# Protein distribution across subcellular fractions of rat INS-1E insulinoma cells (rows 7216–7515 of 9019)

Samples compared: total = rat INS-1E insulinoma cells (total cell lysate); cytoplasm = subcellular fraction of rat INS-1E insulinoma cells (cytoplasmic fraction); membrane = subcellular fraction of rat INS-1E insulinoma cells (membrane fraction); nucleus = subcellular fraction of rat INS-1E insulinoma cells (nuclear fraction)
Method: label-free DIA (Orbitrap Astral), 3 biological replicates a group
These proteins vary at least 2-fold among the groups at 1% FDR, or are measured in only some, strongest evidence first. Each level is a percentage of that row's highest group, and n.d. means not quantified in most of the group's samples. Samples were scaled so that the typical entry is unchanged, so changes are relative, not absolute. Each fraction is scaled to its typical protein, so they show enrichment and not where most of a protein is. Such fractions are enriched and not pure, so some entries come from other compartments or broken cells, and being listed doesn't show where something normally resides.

Gene	Name	total	cytoplasm	membrane	nucleus
Vezf1	Vascular endothelial zinc finger 1	52	n.d.	100	40
C2cd4c	C2 calcium-dependent domain containing 4C	69	21	100	68
Lsm1	U6 snRNA-associated Sm-like protein LSm1	34	100	12	57
Tmco1	Calcium load-activated calcium channel	48	n.d.	100	46
Thtpa	Thiamine-triphosphatase	31	100	n.d.	n.d.
Zfr2	Zinc finger RNA binding protein 2	29	22	42	100
Kif15	Kinesin-like protein KIF15	37	100	n.d.	n.d.
Hid1	HID1 domain containing	48	30	100	39
Rnf20	E3 ubiquitin protein ligase	52	52	100	36
Fastkd2	FAST kinase domains 2	36	n.d.	100	37
Bcl9	B-cell CLL/lymphoma 9 protein	64	100	33	31
Upf3b	UPF3B, regulator of nonsense mediated mRNA decay	54	43	100	33
Kank1	KN motif and ankyrin repeat domains 1	100	45	30	46
Abcg3l1	ATP-binding cassette, sub-family G (WHITE), member 3-like 1	46	n.d.	100	44
Cyp2c55	Cytochrome P450	21	50	100	n.d.
Mgme1	Mitochondrial genome maintenance exonuclease 1	53	n.d.	100	34
Mthfr	Methylenetetrahydrofolate reductase	35	100	n.d.	n.d.
Mnat1	CDK-activating kinase assembly factor MAT1	41	42	30	100
Atxn7l1	Ataxin 7-like 1	56	n.d.	100	16
Tcea2	Transcription elongation factor A protein 2	41	22	43	100
Spata2	Spermatogenesis-associated protein 2	41	100	25	99
Ncbp2	Nuclear cap-binding protein subunit 2	42	38	36	100
Abhd5	1-acylglycerol-3-phosphate O-acyltransferase ABHD5	100	42	79	24
Gpm6b	Glycoprotein m6b	100	28	91	90
Iffo2	Intermediate filament family orphan 2	23	46	18	100
Cry2	Cryptochrome-2	69	100	56	36
Otub2	ubiquitinyl hydrolase 1	32	100	n.d.	n.d.
Shank2	SH3 and multiple ankyrin repeat domains 2	31	40	34	100
Tmem214	Transmembrane protein 214	37	n.d.	83	100
Eif4g2	Eukaryotic translation initiation factor 4 gamma 2	51	26	100	35
Kcnip3	Calsenilin	39	100	17	65
Trmt10a	tRNA methyltransferase 10 homolog A	49	100	32	34
Pex10	Peroxisome biogenesis factor 10	35	n.d.	100	32
Tctn3	Tectonic family member 3	33	n.d.	47	100
Cdc16	Cell division cycle 16	76	100	87	32
Rpl24	Large ribosomal subunit protein eL24	34	32	55	100
Gabrb3	Gamma-aminobutyric acid type A receptor subunit beta 3	40	n.d.	100	58
Fbxo9	F-box only protein	29	100	n.d.	n.d.
Timm8b	Mitochondrial import inner membrane translocase subunit Tim8 B	23	n.d.	100	36
Dnajc14	DnaJ homolog subfamily C member 14	35	n.d.	100	38
Cdc23	Cell division cycle 23	69	100	89	35
Gtf2f1	General transcription factor IIF subunit 1	66	82	100	35
Pigq	Phosphatidylinositol glycan anchor biosynthesis, class Q	36	n.d.	100	35
Map3k15	mitogen-activated protein kinase kinase kinase	30	100	n.d.	n.d.
Rap1gap2	RAP1 GTPase activating protein 2	49	100	37	30
Znf24	Zinc finger protein 24	58	32	100	55
R3hdm4	R3H domain containing 4	43	27	42	100
Ino80	Chromatin-remodeling ATPase INO80	33	n.d.	52	100
Trpt1	2'-phosphotransferase	57	53	100	17
Adamts15	ADAM metallopeptidase with thrombospondin type 1 motif, 15	30	n.d.	44	100
Wdr41	WD repeat-containing protein 41	82	100	90	33
Spa17	Sperm surface protein Sp17	31	100	37	84
AABR07046707.1	Double-stranded RNA-binding protein Staufen homolog 2	52	26	57	100
Fbxw11	F-box and WD repeat domain containing 11	38	100	37	72
Tram2	Translocation associated membrane protein 2	30	n.d.	100	26
Gon4l	GON-4-like protein	46	36	73	100
Nr2f1	Nuclear receptor subfamily 2, group F, member 1	27	n.d.	60	100
Heg1	Heart development protein with EGF-like domains 1	78	21	100	70
LOC134481691	Taurine upregulated gene 1	62	100	32	22
Nek8	Serine/threonine-protein kinase Nek8	50	100	24	n.d.
Klhl3	Kelch-like protein 3	67	100	37	22
Palm3	Paralemmin 3	24	n.d.	66	100
Atxn7	Ataxin 7	43	n.d.	100	27
Tbx15	T-box transcription factor 15	19	n.d.	28	100
Slc25a24	Solute carrier family 25 member 24	41	n.d.	100	74
Maf1	Repressor of RNA polymerase III transcription MAF1 homolog	62	100	22	n.d.
Adap2	Arf-GAP with dual PH domain-containing protein 2	30	100	24	n.d.
Myo15b	Myosin XVB	62	100	42	34
Mob3a	MOB kinase activator 3A	30	100	n.d.	n.d.
Crls1	cardiolipin synthase (CMP-forming)	49	n.d.	100	27
Rnf126	RING-type E3 ubiquitin transferase	69	100	24	71
Arfgap1	ADP-ribosylation factor GTPase-activating protein 1	90	17	100	44
Gda	Guanine deaminase	40	100	n.d.	n.d.
Wdcp	WD repeat and coiled-coil-containing protein	38	100	n.d.	26
Pde9a	High affinity cGMP-specific 3',5'-cyclic phosphodiesterase 9A	19	n.d.	29	100
Rtn4ip1	Reticulon 4 interacting protein 1	70	n.d.	100	31
Pde10a	cAMP and cAMP-inhibited cGMP 3',5'-cyclic phosphodiesterase 10A	80	100	85	31
Haus2	HAUS augmin like complex subunit 2	56	100	24	55
Caprin2	Caprin family member 2	n.d.	13	12	100
Smoc1	SPARC related modular calcium binding 1	42	n.d.	100	35
Khdrbs2	KH domain-containing, RNA-binding, signal transduction-associated protein 2	22	n.d.	36	100
Cnnm1	Metal transporter	32	37	48	100
Pole4	DNA polymerase epsilon 4, accessory subunit	34	100	29	21
Alk	Tyrosine-protein kinase receptor	31	100	58	43
Fbxl17l1	RIKEN cDNA B630019K06 gene	50	19	100	81
Nemp2	Nuclear envelope integral membrane protein 2	17	n.d.	17	100
Fam13b	Protein FAM13B	39	100	n.d.	25
Kics2	KICSTOR subunit 2	36	35	42	100
Znf143	Zinc finger protein 143	48	43	100	34
Mettl17	Ribosome assembly protein METTL17, mitochondrial	37	n.d.	93	100
GIN1	Gypsy retrotransposon integrase-like protein 1	30	n.d.	40	100
Hint3	Adenosine 5'-monophosphoramidase HINT3	100	48	77	27
Tram1l1	Translocating chain-associated membrane protein	40	n.d.	100	29
Focad	Focadhesin	55	51	100	33
Ccdc124	Coiled-coil domain containing 124	67	97	100	35
Lrfn3	Leucine-rich repeat and fibronectin type-III domain-containing protein 3	53	22	87	100
Tsc22d3	TSC22 domain family protein 3	24	100	n.d.	n.d.
Glt1d1	Glycosyltransferase 1 domain-containing protein 1	25	100	n.d.	n.d.
Usp10	Ubiquitin carboxyl-terminal hydrolase 10	47	29	100	59
Usp12	Ubiquitin carboxyl-terminal hydrolase 12	44	28	79	100
Amn1	Protein AMN1 homolog	36	100	n.d.	n.d.
Smcr8	SMCR8-C9orf72 complex subunit	64	50	100	29
Tdrp	Testis development-related protein	94	100	18	46
Itfg2	Integrin alpha FG-GAP repeat containing 2	52	100	29	74
Mtnap1	Mitochondrial nucleoid associated protein 1	34	n.d.	100	41
Tbc1d5	TBC1 domain family member 5	52	32	100	54
Hmbs	Porphobilinogen deaminase	41	100	n.d.	n.d.
Mrps31	Small ribosomal subunit protein mS31	41	n.d.	100	35
Ggact	Gamma-glutamylaminecyclotransferase	28	100	n.d.	n.d.
Ldb1	LIM domain binding 1	49	31	100	87
Gab1	GRB2-associated binding protein 1	36	100	n.d.	n.d.
P2rx4	P2X purinoceptor 4	44	n.d.	100	94
Btd	Biotinidase	60	28	100	24
Samd9	Sterile alpha motif domain containing 9	75	100	68	33
Lrch1	Leucine rich repeats and calponin homology domain containing 1	37	49	51	100
Rsph1	Radial spoke head 1 homolog	28	100	n.d.	n.d.
Atrn	Attractin	66	n.d.	100	41
Stard3	StAR-related lipid transfer protein 3	40	n.d.	100	55
Hdac8	Histone deacetylase 8	38	100	n.d.	n.d.
Lmx1b	LIM homeobox transcription factor 1-beta	45	30	65	100
Fancd2	Fanconi anemia group D2 protein homolog	63	100	37	73
Ggps1	Geranylgeranyl pyrophosphate synthase	31	100	n.d.	n.d.
Tiam1	TIAM Rac1 associated GEF 1	52	100	32	58
Ccpg1	Cell cycle progression 1	35	n.d.	100	39
Igsf1	Immunoglobulin superfamily member 1	28	n.d.	100	44
Arrb2	Beta-arrestin-2	46	72	100	33
Tmub1	Transmembrane and ubiquitin-like domain-containing protein 1	42	n.d.	100	46
Nelfcd	Negative elongation factor complex member C/D	63	32	100	94
Ube2j2	Ubiquitin-conjugating enzyme E2 J2	40	n.d.	100	32
Uba7	Ubiquitin-like modifier activating enzyme 7	33	100	n.d.	n.d.
Anks6	Ankyrin repeat and SAM domain-containing protein 6	37	100	29	n.d.
Tnpo2	Transportin 2	54	88	36	100
Gnb1l	G protein subunit beta 1 like	46	100	n.d.	21
Recql5	ATP-dependent DNA helicase Q5	42	34	100	86
Lins1	Lines homolog 1	56	100	45	25
ENSRNOG00000066526	WD repeat domain 25	32	n.d.	55	100
Tmem67	Meckelin	34	n.d.	55	100
Hook2	Hook microtubule-tethering protein 2	54	100	37	36
B2m	Beta-2-microglobulin	34	n.d.	55	100
Vash1	Vasohibin 1	32	100	n.d.	n.d.
Zbtb40	Zinc finger and BTB domain containing 40	28	n.d.	48	100
Gpalpp1	GPALPP motifs-containing protein 1	49	100	34	77
Mettl5	Methyltransferase-like protein 5	31	100	n.d.	n.d.
Patl1	Protein PAT1 homolog 1	64	100	32	73
Tmem127	Transmembrane protein 127	25	n.d.	100	n.d.
Intu	Protein inturned	42	100	29	36
Nubpl	NUBP iron-sulfur cluster assembly factor like	43	n.d.	100	29
Cln5	Bis(monoacylglycero)phosphate synthase CLN5	65	n.d.	100	29
Mtmr4	phosphatidylinositol-3,5-bisphosphate 3-phosphatase	48	100	33	34
Ino80e	INO80 complex subunit E	32	n.d.	100	88
Pomk	Protein O-mannose kinase	55	n.d.	100	39
Ppp4r4	Serine/threonine-protein phosphatase 4 regulatory subunit 4	62	100	72	30
Cacnb3	Voltage-dependent L-type calcium channel subunit beta-3	43	100	38	59
Polk	DNA polymerase kappa	66	60	100	32
Cdc25b	M-phase inducer phosphatase 2	27	100	n.d.	n.d.
Morf4l2	Mortality factor 4-like protein 2	40	31	100	41
Jund	Transcription factor JunD	45	33	100	63
Ns5atp4	LOC361985 protein	39	n.d.	100	44
Zbtb49	Zinc finger and BTB domain containing 49	34	22	33	100
Clip3	CAP-GLY domain containing linker protein 3	42	24	100	52
Itpka	Inositol-trisphosphate 3-kinase A	28	n.d.	n.d.	100
C2h3orf33	Similar to human chromosome 3 open reading frame 33	35	n.d.	100	49
Adamts14	ADAM metallopeptidase with thrombospondin type 1 motif, 14	37	n.d.	61	100
Blzf1	Golgin-45	31	n.d.	100	31
Actl6b	Actin-like protein 6B	33	33	35	100
Pdik1l	Serine/threonine-protein kinase PDIK1L	28	n.d.	44	100
Pcdha6	Cadherin-related neuronal receptor 6	40	n.d.	100	79
Srd5a1	3-oxo-5-alpha-steroid 4-dehydrogenase 1	40	n.d.	100	30
Vps29	Vacuolar protein sorting-associated protein 29	81	50	100	38
Smarcal1	SWI/SNF-related matrix-associated actin-dependent regulator of chromatin subfamily A-like protein 1	59	51	100	34
Thap12	THAP domain containing 12	39	39	40	100
Nme6	Nucleoside diphosphate kinase 6	45	n.d.	100	28
Ogfod2	2-oxoglutarate and iron-dependent oxygenase domain containing 2	53	100	24	n.d.
Cuedc1	CUE domain containing 1	34	95	34	100
Pole3	DNA polymerase epsilon subunit 3	67	100	32	36
Lipt2	Octanoyl-[acyl-carrier-protein]:protein N-octanoyltransferase LIPT2, mitochondrial	40	n.d.	100	28
Anapc4	Anaphase-promoting complex subunit 4	71	100	44	35
Tk2	Thymidine kinase 2, mitochondrial	59	n.d.	100	30
Adcyap1r1	Pituitary adenylate cyclase-activating polypeptide type I receptor	41	n.d.	100	35
Med6	Mediator of RNA polymerase II transcription subunit 6	47	n.d.	100	76
Ubxn7	UBX domain-containing protein 7	59	100	30	52
Dnaja1	DnaJ homolog subfamily A member 1	44	100	33	53
Tonsl	Tonsoku-like protein	46	52	34	100
Glrx5	Glutaredoxin-related protein 5, mitochondrial	37	23	100	22
Clcn2	Chloride channel protein 2	36	n.d.	100	32
Mak	Serine/threonine-protein kinase MAK	50	100	30	52
Slc31a1	High affinity copper uptake protein 1	52	n.d.	100	38
Commd8	COMM domain containing 8	45	33	100	29
Rpl11	Large ribosomal subunit protein uL5	34	34	56	100
Srebf2	Sterol regulatory element-binding protein 2	38	n.d.	100	71
Zfp866	Zinc finger protein 866	27	n.d.	23	100
Ptov1	Prostate tumor-overexpressed gene 1 protein homolog	43	34	56	100
Mfsd12	Major facilitator superfamily domain-containing protein 12	32	n.d.	100	37
Helz	Helicase with zinc finger	44	29	55	100
Eif4e2	Cholinergic receptor nicotinic gamma subunit	43	32	46	100
Yae1	YAE1 maturation factor of ABCE1	26	100	n.d.	n.d.
Mindy1	Ubiquitin carboxyl-terminal hydrolase MINDY-1	79	100	45	32
Shfl	Shiftless antiviral inhibitor of ribosomal frameshifting	46	100	30	82
Frrs1l	DOMON domain-containing protein FRRS1L	35	n.d.	72	100
Baiap2l1	BAR/IMD domain-containing adapter protein 2-like 1	73	48	100	36
Prpf40b	Pre-mRNA-processing factor 40 homolog B	36	n.d.	100	72
Mrpl19	Large ribosomal subunit protein bL19m	51	n.d.	100	48
Sfi1	SFI1 centrin binding protein	39	26	17	100
Zbtb8a	Zinc finger and BTB domain-containing protein 8A	32	n.d.	100	91
Ano6	Anoctamin	46	n.d.	100	72
Plin2	Perilipin	78	100	38	33
Tom1	Target of myb1 membrane trafficking protein	73	98	31	100
Otud7a	ubiquitinyl hydrolase 1	57	100	41	37
Luzp1	Leucine zipper protein 1	52	39	83	100
Rplp0	Large ribosomal subunit protein uL10	50	30	54	100
Wdr48	WD repeat-containing protein 48	53	38	78	100
Ankrd26	Ankyrin repeat domain containing 26	30	n.d.	28	100
Orc6	Origin recognition complex, subunit 6	71	47	100	32
Atg16l2	Protein Atg16l2	58	100	39	30
Sec22a	Vesicle-trafficking protein SEC22a	43	n.d.	100	32
Tcp11l2	T-complex protein 11-like protein 2	37	100	n.d.	n.d.
Rab9a	Ras-related protein Rab-9A	59	36	100	63
Zc3hav1l	Zinc finger CCCH-type containing, antiviral 1 like	50	100	21	33
Tstd2	Thiosulfate sulfurtransferase/rhodanese-like domain-containing protein 2	30	100	n.d.	n.d.
Cln6	CLN6, transmembrane ER protein	55	n.d.	100	32
Ube2v2	Ubiquitin-conjugating enzyme E2 variant 2	42	100	n.d.	n.d.
Cux2	Homeobox protein cut-like	32	n.d.	65	100
Fn3krp	protein-ribulosamine 3-kinase	46	100	62	38
R3hcc1l	R3H domain and coiled-coil containing 1-like	63	100	27	n.d.
Gabpa	GA-binding protein alpha chain	68	100	37	59
Clstn3	Calsyntenin-3	42	n.d.	100	47
Mtfr2	Mitochondrial fission regulator 2	31	n.d.	100	32
Sec14l2	SEC14-like protein 2	34	100	n.d.	n.d.
Elmo1	Engulfment and cell motility 1	47	100	29	n.d.
C19h16orf87	Similar to human chromosome 16 open reading frame 87	74	100	33	27
Ppp1r14a	Protein phosphatase 1 regulatory subunit 14A	30	100	n.d.	n.d.
Cyp4f17	Cytochrome P450, family 4, subfamily f, polypeptide 39	46	n.d.	100	26
Smyd4	Protein-lysine N-methyltransferase SMYD4	32	100	n.d.	n.d.
Colgalt2	Collagen beta(1-O)galactosyltransferase 2	n.d.	n.d.	100	23
Cnot6l	poly(A)-specific ribonuclease	69	33	100	98
Trim11	E3 ubiquitin-protein ligase TRIM11	55	100	32	62
Sgsm3	Small G protein signaling modulator 3	52	44	100	35
Top1mt	DNA topoisomerase I, mitochondrial	38	30	100	29
Cnksr2	Connector enhancer of kinase suppressor of Ras 2	32	24	n.d.	100
Dnajc21	DnaJ heat shock protein family (Hsp40) member C21	60	100	74	35
Gcfc2	GC-rich sequence DNA-binding factor 2	44	36	55	100
Fbln2	Fibulin-2	26	n.d.	n.d.	100
Serhl2	Serine hydrolase-like 2	53	n.d.	100	30
Mid2	RING-type E3 ubiquitin transferase	47	38	34	100
Banf1	Barrier-to-autointegration factor	84	100	37	66
Klf3	KLF transcription factor 3	26	n.d.	100	n.d.
Ccnt2	Cyclin T2	46	29	100	55
Slc36a4	Solute carrier family 36 member 4	54	n.d.	100	29
Tasp1	Taspase 1	33	n.d.	100	31
Hyal2	Hyaluronidase	28	n.d.	n.d.	100
Fam120a	Family with sequence similarity 120 member A	45	34	54	100
Prr14l	Proline rich 14-like	67	48	100	40
Tuba8	Tubulin alpha-8 chain	24	50	n.d.	100
Rps6ka6	Ribosomal protein S6 kinase	59	100	21	78
Sdhaf3	Succinate dehydrogenase assembly factor 3, mitochondrial	29	n.d.	100	n.d.
Ap3s2	Adaptor related protein complex 3 subunit sigma 2	64	100	43	26
Igsf3	Immunoglobulin superfamily member 3	47	n.d.	31	100
Zfp398	Zinc finger protein 398	30	n.d.	32	100
Bckdhb	2-oxoisovalerate dehydrogenase subunit beta, mitochondrial	36	n.d.	100	41
Asphd2	Aspartate beta-hydroxylase domain-containing protein 2	47	n.d.	100	26
Gpat3	Glycerol-3-phosphate acyltransferase 3	39	n.d.	100	36
Tnks1bp1	Tankyrase 1 binding protein 1	61	100	63	34
Marchf7	E3 ubiquitin-protein ligase MARCHF7	26	38	n.d.	100
Phkg1	Phosphorylase b kinase gamma catalytic chain, skeletal muscle/heart isoform	40	100	n.d.	n.d.
A0ABK0M5Q1	Lamina-associated polypeptide 2 alpha C-terminal domain-containing protein	26	16	37	100
Eif4g1	Eukaryotic translation initiation factor 4 gamma 1	58	100	83	36
Ccdc97	Coiled-coil domain containing 97	49	100	36	31
Tmem131l	Transmembrane protein 131-like	37	n.d.	100	44
Zfp1	Zinc finger protein 1	17	n.d.	n.d.	100
Smg5	Nonsense-mediated mRNA decay factor	59	100	65	33
Fpgs	tetrahydrofolate synthase	54	60	100	32
Polr2g	DNA-directed RNA polymerase II subunit RPB7	48	77	29	100
Gtdc1	tRNA-queuosine alpha-mannosyltransferase	33	100	n.d.	n.d.
Mtres1	Mitochondrial transcription rescue factor 1	46	n.d.	100	28
Eps8	Epidermal growth factor receptor kinase substrate 8	57	31	72	100
Wdr35	WD repeat-containing protein 35	51	45	100	36
B3galt6	Hexosyltransferase	35	n.d.	100	58
Lin37	Lin-37 DREAM MuvB core complex component	52	29	100	53
Rfxap	Regulatory factor X-associated protein	66	79	100	22
Anks4b	Ankyrin repeat and sterile alpha motif domain containing 4B	36	100	n.d.	n.d.
Ube2w	Ubiquitin-conjugating enzyme E2 W	36	100	n.d.	n.d.
Tada2b	Transcriptional adaptor 2B	44	n.d.	100	40
Nherf2	Na(+)/H(+) exchange regulatory cofactor NHE-RF	48	36	51	100
Ap5b1	AP-5 complex subunit beta-1	56	100	63	36
Slc30a5	Zinc transporter	38	n.d.	100	43
Tmub2	Transmembrane and ubiquitin-like domain-containing protein 2	47	n.d.	100	34
Snx9	Sorting nexin 9	41	59	37	100
Ppp1r1b	Protein phosphatase 1 regulatory subunit 1B	21	100	n.d.	n.d.
Arhgap39	Rho GTPase-activating protein 39	25	n.d.	33	100
Ak6	Adenylate kinase isoenzyme 6	45	100	n.d.	n.d.
Ccdc138	Coiled-coil domain containing 138	28	n.d.	51	100
Actmap	Actin maturation protease	36	100	n.d.	n.d.
Hacd2	Very-long-chain (3R)-3-hydroxyacyl-CoA dehydratase	34	n.d.	100	32
Bmp3	Bone morphogenetic protein 3	31	n.d.	40	100
Slc25a38	Mitochondrial glycine transporter	15	n.d.	100	n.d.
Arhgap29	Rho GTPase-activating protein 29	29	100	n.d.	n.d.
Csnk2a1	Casein kinase II subunit alpha	38	60	36	100
Malsu1	Mitochondrial assembly of ribosomal large subunit 1	40	n.d.	100	36
Epc2	Enhancer of polycomb homolog	38	n.d.	100	67
Amigo1	Amphoterin-induced protein 1	32	n.d.	33	100